Title: Protein composition of ribosomal subunits and aberrant 20S and 40S particles from wild-type and rneΔMTS Escherichia coli [1-118 of 472]

Lysates of Escherichia coli K-12 were separated on sucrose gradients, and proteins were measured in the fractions holding 30S and 50S ribosomal subunits from a wild-type strain and from the rneΔMTS mutant. They were also measured in the 20S and 40S particles that build up only in the mutant. In rneΔMTS, the endoribonuclease RNase E lacks its membrane-targeting sequence, so the RNA degradosome sits in the cytoplasm instead of on the inner membrane. The 20S and 40S particles are thought to be defective assembly intermediates of the small and large subunits whose rRNA precursors have been cut by RNase E.

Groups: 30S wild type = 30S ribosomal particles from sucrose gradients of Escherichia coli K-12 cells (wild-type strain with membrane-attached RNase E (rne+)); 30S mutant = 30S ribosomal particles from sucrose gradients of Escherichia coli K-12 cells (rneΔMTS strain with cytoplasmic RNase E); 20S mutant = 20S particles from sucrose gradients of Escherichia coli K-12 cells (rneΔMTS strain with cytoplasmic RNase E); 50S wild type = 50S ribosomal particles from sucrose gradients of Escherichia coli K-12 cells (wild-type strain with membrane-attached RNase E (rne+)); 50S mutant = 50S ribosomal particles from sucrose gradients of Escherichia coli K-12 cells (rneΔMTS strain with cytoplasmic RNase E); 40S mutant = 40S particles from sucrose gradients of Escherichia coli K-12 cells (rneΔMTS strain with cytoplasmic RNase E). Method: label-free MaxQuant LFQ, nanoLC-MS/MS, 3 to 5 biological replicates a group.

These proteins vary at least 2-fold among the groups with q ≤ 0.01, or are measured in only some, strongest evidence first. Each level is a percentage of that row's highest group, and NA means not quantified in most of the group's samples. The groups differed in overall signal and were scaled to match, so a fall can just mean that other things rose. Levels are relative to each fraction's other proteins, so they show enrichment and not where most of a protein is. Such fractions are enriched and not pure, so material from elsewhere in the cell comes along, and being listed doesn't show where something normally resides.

  rplP (Large ribosomal subunit protein uL16) — 30S wild type = <1, 30S mutant = <1, 20S mutant = <1, 50S wild type = 100, 50S mutant = 53, 40S mutant = 2
  rplB (Large ribosomal subunit protein uL2) — 30S wild type = <1, 30S mutant = <1, 20S mutant = <1, 50S wild type = 100, 50S mutant = 54, 40S mutant = 6
  rplV (Large ribosomal subunit protein uL22) — 30S wild type = 1, 30S mutant = 1, 20S mutant = <1, 50S wild type = 100, 50S mutant = 58, 40S mutant = 20
  rplQ (Large ribosomal subunit protein bL17) — 30S wild type = <1, 30S mutant = <1, 20S mutant = <1, 50S wild type = 100, 50S mutant = 78, 40S mutant = 8
  rplN (Large ribosomal subunit protein uL14) — 30S wild type = <1, 30S mutant = <1, 20S mutant = <1, 50S wild type = 100, 50S mutant = 68, 40S mutant = 4
  rplO (Large ribosomal subunit protein uL15) — 30S wild type = <1, 30S mutant = 2, 20S mutant = <1, 50S wild type = 100, 50S mutant = 66, 40S mutant = 26
  rplW (Large ribosomal subunit protein uL23) — 30S wild type = <1, 30S mutant = 2, 20S mutant = <1, 50S wild type = 100, 50S mutant = 52, 40S mutant = 27
  rpmH (Large ribosomal subunit protein bL34) — 30S wild type = <1, 30S mutant = <1, 20S mutant = <1, 50S wild type = 100, 50S mutant = 69, 40S mutant = 17
  rpmB (Large ribosomal subunit protein bL28) — 30S wild type = <1, 30S mutant = <1, 20S mutant = <1, 50S wild type = 100, 50S mutant = 50, 40S mutant = 4
  rplD (Large ribosomal subunit protein uL4) — 30S wild type = <1, 30S mutant = 3, 20S mutant = <1, 50S wild type = 100, 50S mutant = 54, 40S mutant = 30
  rplC (Large ribosomal subunit protein uL3) — 30S wild type = 1, 30S mutant = 6, 20S mutant = <1, 50S wild type = 100, 50S mutant = 45, 40S mutant = 31
  rplS (Large ribosomal subunit protein bL19) — 30S wild type = <1, 30S mutant = <1, 20S mutant = <1, 50S wild type = 100, 50S mutant = 59, 40S mutant = 6
  rplJ (Large ribosomal subunit protein uL10) — 30S wild type = <1, 30S mutant = 2, 20S mutant = <1, 50S wild type = 100, 50S mutant = 50, 40S mutant = 15
  rplM (Large ribosomal subunit protein uL13) — 30S wild type = <1, 30S mutant = 3, 20S mutant = <1, 50S wild type = 100, 50S mutant = 58, 40S mutant = 23
  rplE (Large ribosomal subunit protein uL5) — 30S wild type = 1, 30S mutant = 5, 20S mutant = <1, 50S wild type = 100, 50S mutant = 51, 40S mutant = 27
  rplU (Large ribosomal subunit protein bL21) — 30S wild type = <1, 30S mutant = 4, 20S mutant = <1, 50S wild type = 100, 50S mutant = 67, 40S mutant = 32
  rplA (Large ribosomal subunit protein uL1) — 30S wild type = 2, 30S mutant = 9, 20S mutant = <1, 50S wild type = 100, 50S mutant = 65, 40S mutant = 41
  rplT (Large ribosomal subunit protein bL20) — 30S wild type = <1, 30S mutant = 3, 20S mutant = <1, 50S wild type = 100, 50S mutant = 40, 40S mutant = 29
  rplL (Large ribosomal subunit protein bL12) — 30S wild type = <1, 30S mutant = <1, 20S mutant = <1, 50S wild type = 100, 50S mutant = 36, 40S mutant = 9
  rplR (Large ribosomal subunit protein uL18) — 30S wild type = 2, 30S mutant = 3, 20S mutant = <1, 50S wild type = 100, 50S mutant = 56, 40S mutant = 31
  rluB (Ribosomal large subunit pseudouridine synthase B) — 30S wild type = 1, 30S mutant = 4, 20S mutant = <1, 50S wild type = 1, 50S mutant = 23, 40S mutant = 100
  rpmA (Large ribosomal subunit protein bL27) — 30S wild type = 1, 30S mutant = 2, 20S mutant = <1, 50S wild type = 100, 50S mutant = 60, 40S mutant = 12
  rplF (Large ribosomal subunit protein uL6) — 30S wild type = 1, 30S mutant = 3, 20S mutant = 1, 50S wild type = 100, 50S mutant = 68, 40S mutant = 21
  rplI (Large ribosomal subunit protein bL9) — 30S wild type = <1, 30S mutant = 4, 20S mutant = 2, 50S wild type = 100, 50S mutant = 54, 40S mutant = 10
  rpmD (Large ribosomal subunit protein uL30) — 30S wild type = <1, 30S mutant = 4, 20S mutant = 1, 50S wild type = 100, 50S mutant = 60, 40S mutant = 14
  zapG (Z-ring associated protein G) — 30S wild type = 2, 30S mutant = 7, 20S mutant = <1, 50S wild type = 95, 50S mutant = 100, 40S mutant = 28
  rsfS (Ribosomal silencing factor RsfS) — 30S wild type = 2, 30S mutant = 4, 20S mutant = 2, 50S wild type = 100, 50S mutant = 60, 40S mutant = 7
  blc (Outer membrane lipoprotein Blc) — 30S wild type = <1, 30S mutant = 1, 20S mutant = <1, 50S wild type = 100, 50S mutant = 30, 40S mutant = 17
  rplX (Large ribosomal subunit protein uL24) — 30S wild type = 2, 30S mutant = 7, 20S mutant = 1, 50S wild type = 100, 50S mutant = 55, 40S mutant = 23
  rplK (Large ribosomal subunit protein uL11) — 30S wild type = 3, 30S mutant = 11, 20S mutant = 2, 50S wild type = 100, 50S mutant = 76, 40S mutant = 31
  rplY (Large ribosomal subunit protein bL25) — 30S wild type = 4, 30S mutant = 3, 20S mutant = 2, 50S wild type = 100, 50S mutant = 62, 40S mutant = 14
  darP (Dual-action ribosomal maturation protein DarP) — 30S wild type = 1, 30S mutant = 3, 20S mutant = 3, 50S wild type = 79, 50S mutant = 100, 40S mutant = 10
  yhbY (RNA-binding protein YhbY) — 30S wild type = 8, 30S mutant = 11, 20S mutant = 1, 50S wild type = 38, 50S mutant = 37, 40S mutant = 100
  fecE (Fe(3+) dicitrate transport ATP-binding protein FecE) — 30S wild type = 2, 30S mutant = 2, 20S mutant = <1, 50S wild type = 39, 50S mutant = 100, 40S mutant = 5
  rluC (Ribosomal large subunit pseudouridine synthase C) — 30S wild type = 13, 30S mutant = 9, 20S mutant = 3, 50S wild type = 12, 50S mutant = 44, 40S mutant = 100
  lpdA (Dihydrolipoyl dehydrogenase) — 30S wild type = 5, 30S mutant = 9, 20S mutant = 4, 50S wild type = 43, 50S mutant = 53, 40S mutant = 100
  obgE (GTPase ObgE/CgtA) — 30S wild type = 6, 30S mutant = 9, 20S mutant = 7, 50S wild type = 82, 50S mutant = 100, 40S mutant = 11
  ybiW (Probable dehydratase YbiW) — 30S wild type = NA, 30S mutant = NA, 20S mutant = 2, 50S wild type = 27, 50S mutant = 31, 40S mutant = 100
  narY (Respiratory nitrate reductase 2 beta chain) — 30S wild type = 2, 30S mutant = 3, 20S mutant = NA, 50S wild type = 100, 50S mutant = 45, 40S mutant = 5
  srmB (ATP-dependent RNA helicase SrmB) — 30S wild type = 23, 30S mutant = 73, 20S mutant = 6, 50S wild type = 14, 50S mutant = 29, 40S mutant = 100
  yajC (Sec translocon accessory complex subunit YajC) — 30S wild type = 19, 30S mutant = 11, 20S mutant = 2, 50S wild type = 100, 50S mutant = 51, 40S mutant = 28
  pntA (NAD(P) transhydrogenase subunit alpha) — 30S wild type = 15, 30S mutant = 11, 20S mutant = 6, 50S wild type = 100, 50S mutant = 68, 40S mutant = 33
  pntB (NAD(P) transhydrogenase subunit beta) — 30S wild type = 13, 30S mutant = 13, 20S mutant = 3, 50S wild type = 100, 50S mutant = 58, 40S mutant = 26
  glpX (Fructose-1,6-bisphosphatase 1 class 2) — 30S wild type = 3, 30S mutant = 2, 20S mutant = 3, 50S wild type = 100, 50S mutant = 34, 40S mutant = 12
  ptsG (PTS system glucose-specific EIICB component) — 30S wild type = 23, 30S mutant = 11, 20S mutant = 4, 50S wild type = 100, 50S mutant = 52, 40S mutant = 36
  sucB (Dihydrolipoyllysine-residue succinyltransferase component of 2-oxoglutarate dehydrogenase complex) — 30S wild type = 18, 30S mutant = 34, 20S mutant = 100, 50S wild type = 8, 50S mutant = 10, 40S mutant = 13
  rpsC (Small ribosomal subunit protein uS3) — 30S wild type = 100, 30S mutant = 99, 20S mutant = 4, 50S wild type = 46, 50S mutant = 67, 40S mutant = 33
  rpmG (Large ribosomal subunit protein bL33) — 30S wild type = 6, 30S mutant = 3, 20S mutant = 4, 50S wild type = 100, 50S mutant = 54, 40S mutant = 9
  rbfA (30S ribosome-binding factor) — 30S wild type = 100, 30S mutant = 59, 20S mutant = 8, 50S wild type = 4, 50S mutant = 3, 40S mutant = 14
  yidC (Membrane protein insertase YidC) — 30S wild type = 20, 30S mutant = 16, 20S mutant = 5, 50S wild type = 100, 50S mutant = 59, 40S mutant = 30
  rhlB (ATP-dependent RNA helicase RhlB) — 30S wild type = 4, 30S mutant = 20, 20S mutant = 9, 50S wild type = 9, 50S mutant = 72, 40S mutant = 100
  cyoB (Cytochrome bo(3) ubiquinol oxidase subunit 1) — 30S wild type = 16, 30S mutant = 8, 20S mutant = 5, 50S wild type = 100, 50S mutant = 55, 40S mutant = 30
  rpsB (Small ribosomal subunit protein uS2) — 30S wild type = 100, 30S mutant = 90, 20S mutant = 3, 50S wild type = 35, 50S mutant = 50, 40S mutant = 24
  ampH (D-alanyl-D-alanine-carboxypeptidase/endopeptidase AmpH) — 30S wild type = 4, 30S mutant = 5, 20S mutant = 6, 50S wild type = 100, 50S mutant = 41, 40S mutant = 38
  hflK (Modulator of FtsH protease HflK) — 30S wild type = 16, 30S mutant = 12, 20S mutant = 8, 50S wild type = 46, 50S mutant = 100, 40S mutant = 35
  rsmC (Ribosomal RNA small subunit methyltransferase C) — 30S wild type = 90, 30S mutant = 100, 20S mutant = 26, 50S wild type = 4, 50S mutant = 4, 40S mutant = 12
  fimA (Type-1 fimbrial protein, A chain) — 30S wild type = 8, 30S mutant = 7, 20S mutant = 2, 50S wild type = 35, 50S mutant = 100, 40S mutant = 36
  rluD (Ribosomal large subunit pseudouridine synthase D) — 30S wild type = 43, 30S mutant = 75, 20S mutant = 100, 50S wild type = 10, 50S mutant = 16, 40S mutant = 38
  ccmE (Cytochrome c-type biogenesis protein CcmE) — 30S wild type = 10, 30S mutant = 19, 20S mutant = 6, 50S wild type = 100, 50S mutant = 28, 40S mutant = 14
  yibN (Uncharacterized protein YibN) — 30S wild type = 33, 30S mutant = 20, 20S mutant = 7, 50S wild type = 100, 50S mutant = 92, 40S mutant = 47
  infC (Translation initiation factor IF-3) — 30S wild type = 58, 30S mutant = 100, 20S mutant = 15, 50S wild type = 4, 50S mutant = 10, 40S mutant = 27
  lipA (Lipoyl synthase) — 30S wild type = 7, 30S mutant = 8, 20S mutant = 10, 50S wild type = 100, 50S mutant = 46, 40S mutant = 48
  sohB (Probable protease SohB) — 30S wild type = 28, 30S mutant = 32, 20S mutant = 12, 50S wild type = 93, 50S mutant = 100, 40S mutant = 54
  nagE (PTS system N-acetylglucosamine-specific EIICBA component) — 30S wild type = 21, 30S mutant = 10, 20S mutant = 4, 50S wild type = 100, 50S mutant = 42, 40S mutant = 29
  ftsH (ATP-dependent zinc metalloprotease FtsH) — 30S wild type = 15, 30S mutant = 18, 20S mutant = 10, 50S wild type = 54, 50S mutant = 100, 40S mutant = 36
  yibL (Uncharacterized protein YibL) — 30S wild type = 9, 30S mutant = 36, 20S mutant = 3, 50S wild type = 4, 50S mutant = 11, 40S mutant = 100
  rpsU (Small ribosomal subunit protein bS21) — 30S wild type = 67, 30S mutant = 83, 20S mutant = 5, 50S wild type = 48, 50S mutant = 100, 40S mutant = 35
  rpsE (Small ribosomal subunit protein uS5) — 30S wild type = 100, 30S mutant = 98, 20S mutant = 7, 50S wild type = 42, 50S mutant = 59, 40S mutant = 29
  yfhM (Alpha-2-macroglobulin) — 30S wild type = NA, 30S mutant = 38, 20S mutant = 6, 50S wild type = 100, 50S mutant = 48, 40S mutant = 16
  gadC (Glutamate/gamma-aminobutyrate antiporter) — 30S wild type = 11, 30S mutant = 8, 20S mutant = 5, 50S wild type = 100, 50S mutant = 40, 40S mutant = 22
  tcyP (L-cystine transporter TcyP) — 30S wild type = 20, 30S mutant = 19, 20S mutant = 6, 50S wild type = 100, 50S mutant = 59, 40S mutant = 30
  mtlA (PTS system mannitol-specific EIICBA component) — 30S wild type = 20, 30S mutant = 18, 20S mutant = 7, 50S wild type = 100, 50S mutant = 79, 40S mutant = 35
  pitA (Low-affinity inorganic phosphate transporter PitA) — 30S wild type = 28, 30S mutant = 18, 20S mutant = 9, 50S wild type = 100, 50S mutant = 73, 40S mutant = 40
  acrB (Multidrug efflux pump subunit AcrB) — 30S wild type = 15, 30S mutant = 5, 20S mutant = 4, 50S wild type = 100, 50S mutant = 36, 40S mutant = 19
  rpsA (Small ribosomal subunit protein bS1) — 30S wild type = 59, 30S mutant = 100, 20S mutant = 9, 50S wild type = 30, 50S mutant = 38, 40S mutant = 42
  fruA (PTS system fructose-specific EIIB'BC component) — 30S wild type = 21, 30S mutant = 15, 20S mutant = 9, 50S wild type = 96, 50S mutant = 100, 40S mutant = 54
  sdaC (Serine transporter SdaC) — 30S wild type = 33, 30S mutant = 14, 20S mutant = 8, 50S wild type = 100, 50S mutant = 76, 40S mutant = 35
  rpsJ (Small ribosomal subunit protein uS10) — 30S wild type = 100, 30S mutant = 97, 20S mutant = 8, 50S wild type = 40, 50S mutant = 57, 40S mutant = 26
  lgt (Phosphatidylglycerol--prolipoprotein diacylglyceryl transferase) — 30S wild type = 30, 30S mutant = 35, 20S mutant = 8, 50S wild type = 95, 50S mutant = 100, 40S mutant = 61
  ybaL (Putative cation/proton antiporter YbaL) — 30S wild type = 20, 30S mutant = 14, 20S mutant = 5, 50S wild type = 100, 50S mutant = 35, 40S mutant = 31
  bamC (Outer membrane protein assembly factor BamC) — 30S wild type = 16, 30S mutant = 15, 20S mutant = 11, 50S wild type = 100, 50S mutant = 68, 40S mutant = 33
  dtpA (Dipeptide and tripeptide permease A) — 30S wild type = 22, 30S mutant = 20, 20S mutant = 4, 50S wild type = 100, 50S mutant = 25, 40S mutant = 21
  serA (D-3-phosphoglycerate dehydrogenase) — 30S wild type = 100, 30S mutant = 69, 20S mutant = 10, 50S wild type = 34, 50S mutant = 58, 40S mutant = 38
  ompX (Outer membrane protein X) — 30S wild type = 25, 30S mutant = 15, 20S mutant = 4, 50S wild type = 100, 50S mutant = 46, 40S mutant = 39
  rna (Ribonuclease I) — 30S wild type = 100, 30S mutant = 54, 20S mutant = 8, 50S wild type = 23, 50S mutant = 32, 40S mutant = 19
  gshB (Glutathione synthetase) — 30S wild type = 4, 30S mutant = 5, 20S mutant = 17, 50S wild type = 100, 50S mutant = 21, 40S mutant = 12
  rpsM (Small ribosomal subunit protein uS13) — 30S wild type = 85, 30S mutant = 100, 20S mutant = 9, 50S wild type = 24, 50S mutant = 42, 40S mutant = 27
  hflC (Modulator of FtsH protease HflC) — 30S wild type = 21, 30S mutant = 12, 20S mutant = 9, 50S wild type = 81, 50S mutant = 100, 40S mutant = 47
  bamD (Outer membrane protein assembly factor BamD) — 30S wild type = 34, 30S mutant = 18, 20S mutant = 12, 50S wild type = 100, 50S mutant = 65, 40S mutant = 38
  exbB (Biopolymer transport protein ExbB) — 30S wild type = 32, 30S mutant = 34, 20S mutant = 15, 50S wild type = 93, 50S mutant = 100, 40S mutant = 59
  rpsI (Small ribosomal subunit protein uS9) — 30S wild type = 100, 30S mutant = 88, 20S mutant = 10, 50S wild type = 33, 50S mutant = 48, 40S mutant = 27
  rne (Ribonuclease E) — 30S wild type = 23, 30S mutant = 33, 20S mutant = 17, 50S wild type = 6, 50S mutant = 86, 40S mutant = 100
  nuoA (NADH-quinone oxidoreductase subunit A) — 30S wild type = 17, 30S mutant = 15, 20S mutant = 6, 50S wild type = 100, 50S mutant = 64, 40S mutant = 43
  rdsA (Ribosomal RNA dihydrouridine synthase) — 30S wild type = 54, 30S mutant = 100, 20S mutant = 13, 50S wild type = 17, 50S mutant = 12, 40S mutant = 43
  kgtP (Alpha-ketoglutarate permease) — 30S wild type = 21, 30S mutant = 69, 20S mutant = 6, 50S wild type = 100, 50S mutant = 62, 40S mutant = 48
  sucA (2-oxoglutarate dehydrogenase E1 component) — 30S wild type = 20, 30S mutant = 31, 20S mutant = 100, 50S wild type = 8, 50S mutant = 12, 40S mutant = 24
  rimM (Ribosome maturation factor RimM) — 30S wild type = 100, 30S mutant = 55, 20S mutant = 35, 50S wild type = 7, 50S mutant = 6, 40S mutant = 13
  pcnB (Poly(A) polymerase I) — 30S wild type = NA, 30S mutant = 32, 20S mutant = 8, 50S wild type = 100, 50S mutant = 58, 40S mutant = 57
  rimP (Ribosome maturation factor RimP) — 30S wild type = 96, 30S mutant = 100, 20S mutant = 72, 50S wild type = 16, 50S mutant = 14, 40S mutant = 30
  lysP (Lysine-specific permease LysP) — 30S wild type = 21, 30S mutant = NA, 20S mutant = 6, 50S wild type = 100, 50S mutant = 25, 40S mutant = 22
  ung (Uracil-DNA glycosylase) — 30S wild type = 25, 30S mutant = 10, 20S mutant = 100, 50S wild type = 22, 50S mutant = 8, 40S mutant = 13
  cysI (Sulfite reductase [NADPH] hemoprotein beta-component) — 30S wild type = 100, 30S mutant = 51, 20S mutant = 38, 50S wild type = NA, 50S mutant = 10, 40S mutant = 15
  lpp (Major outer membrane lipoprotein Lpp) — 30S wild type = 21, 30S mutant = 39, 20S mutant = 10, 50S wild type = 100, 50S mutant = 51, 40S mutant = 28
  rpsS (Small ribosomal subunit protein uS19) — 30S wild type = 51, 30S mutant = 100, 20S mutant = 9, 50S wild type = 13, 50S mutant = 22, 40S mutant = 24
  nhaB (Na(+)/H(+) antiporter NhaB) — 30S wild type = 15, 30S mutant = 14, 20S mutant = 7, 50S wild type = 100, 50S mutant = 44, 40S mutant = 37
  proW (Glycine betaine/proline betaine transport system permease protein ProW) — 30S wild type = 37, 30S mutant = 49, 20S mutant = 11, 50S wild type = 100, 50S mutant = 91, 40S mutant = 66
  gluQ (Glutamyl-Q tRNA(Asp) synthetase) — 30S wild type = 23, 30S mutant = 12, 20S mutant = 100, 50S wild type = 10, 50S mutant = 12, 40S mutant = 10
  raiA (Ribosome-associated inhibitor A) — 30S wild type = 9, 30S mutant = NA, 20S mutant = 7, 50S wild type = 27, 50S mutant = 100, 40S mutant = 31
  pspA (Phage shock protein A) — 30S wild type = 16, 30S mutant = NA, 20S mutant = 10, 50S wild type = 21, 50S mutant = 100, 40S mutant = 65
  aceE (Pyruvate dehydrogenase E1 component) — 30S wild type = 21, 30S mutant = 34, 20S mutant = 14, 50S wild type = 42, 50S mutant = 45, 40S mutant = 100
  greB (Transcription elongation factor GreB) — 30S wild type = 23, 30S mutant = 19, 20S mutant = 16, 50S wild type = 6, 50S mutant = 24, 40S mutant = 100
  exbD (Biopolymer transport protein ExbD) — 30S wild type = 16, 30S mutant = 12, 20S mutant = 13, 50S wild type = 100, 50S mutant = 55, 40S mutant = 32
  rpsN (Small ribosomal subunit protein uS14) — 30S wild type = 87, 30S mutant = 100, 20S mutant = 7, 50S wild type = 34, 50S mutant = 60, 40S mutant = 30
  cyoA (Cytochrome bo(3) ubiquinol oxidase subunit 2) — 30S wild type = 27, 30S mutant = 24, 20S mutant = 16, 50S wild type = 100, 50S mutant = 77, 40S mutant = 47
  yeeZ (Protein YeeZ) — 30S wild type = 7, 30S mutant = 10, 20S mutant = 7, 50S wild type = 56, 50S mutant = 100, 40S mutant = 32
  gstA (Glutathione S-transferase GstA) — 30S wild type = 7, 30S mutant = 100, 20S mutant = 44, 50S wild type = NA, 50S mutant = 72, 40S mutant = 55
  atpE (ATP synthase subunit c) — 30S wild type = 38, 30S mutant = 46, 20S mutant = 13, 50S wild type = 83, 50S mutant = 100, 40S mutant = 58
  deaD (ATP-dependent RNA helicase DeaD) — 30S wild type = 19, 30S mutant = 19, 20S mutant = 12, 50S wild type = 16, 50S mutant = 100, 40S mutant = 85

Large-subunit ribosomal proteins are highest in the wild-type 50S fraction, somewhat lower in the mutant 50S and much lower in the 40S particle, which fits a particle missing many r-proteins. The 50S rRNA modification enzyme RluB is highest in the 40S fraction, but gradient fractions are crude and also carry large complexes that sediment at similar rates. Inner membrane proteins such as SdaC and YciC are also highest in the wild-type 50S fraction, likely because the lysis detergent co-solubilizes membrane proteins with membrane-associated ribosomes. The study prepared three biological replicates per strain, so groups with four or five replicates include repeat measurements of the same samples.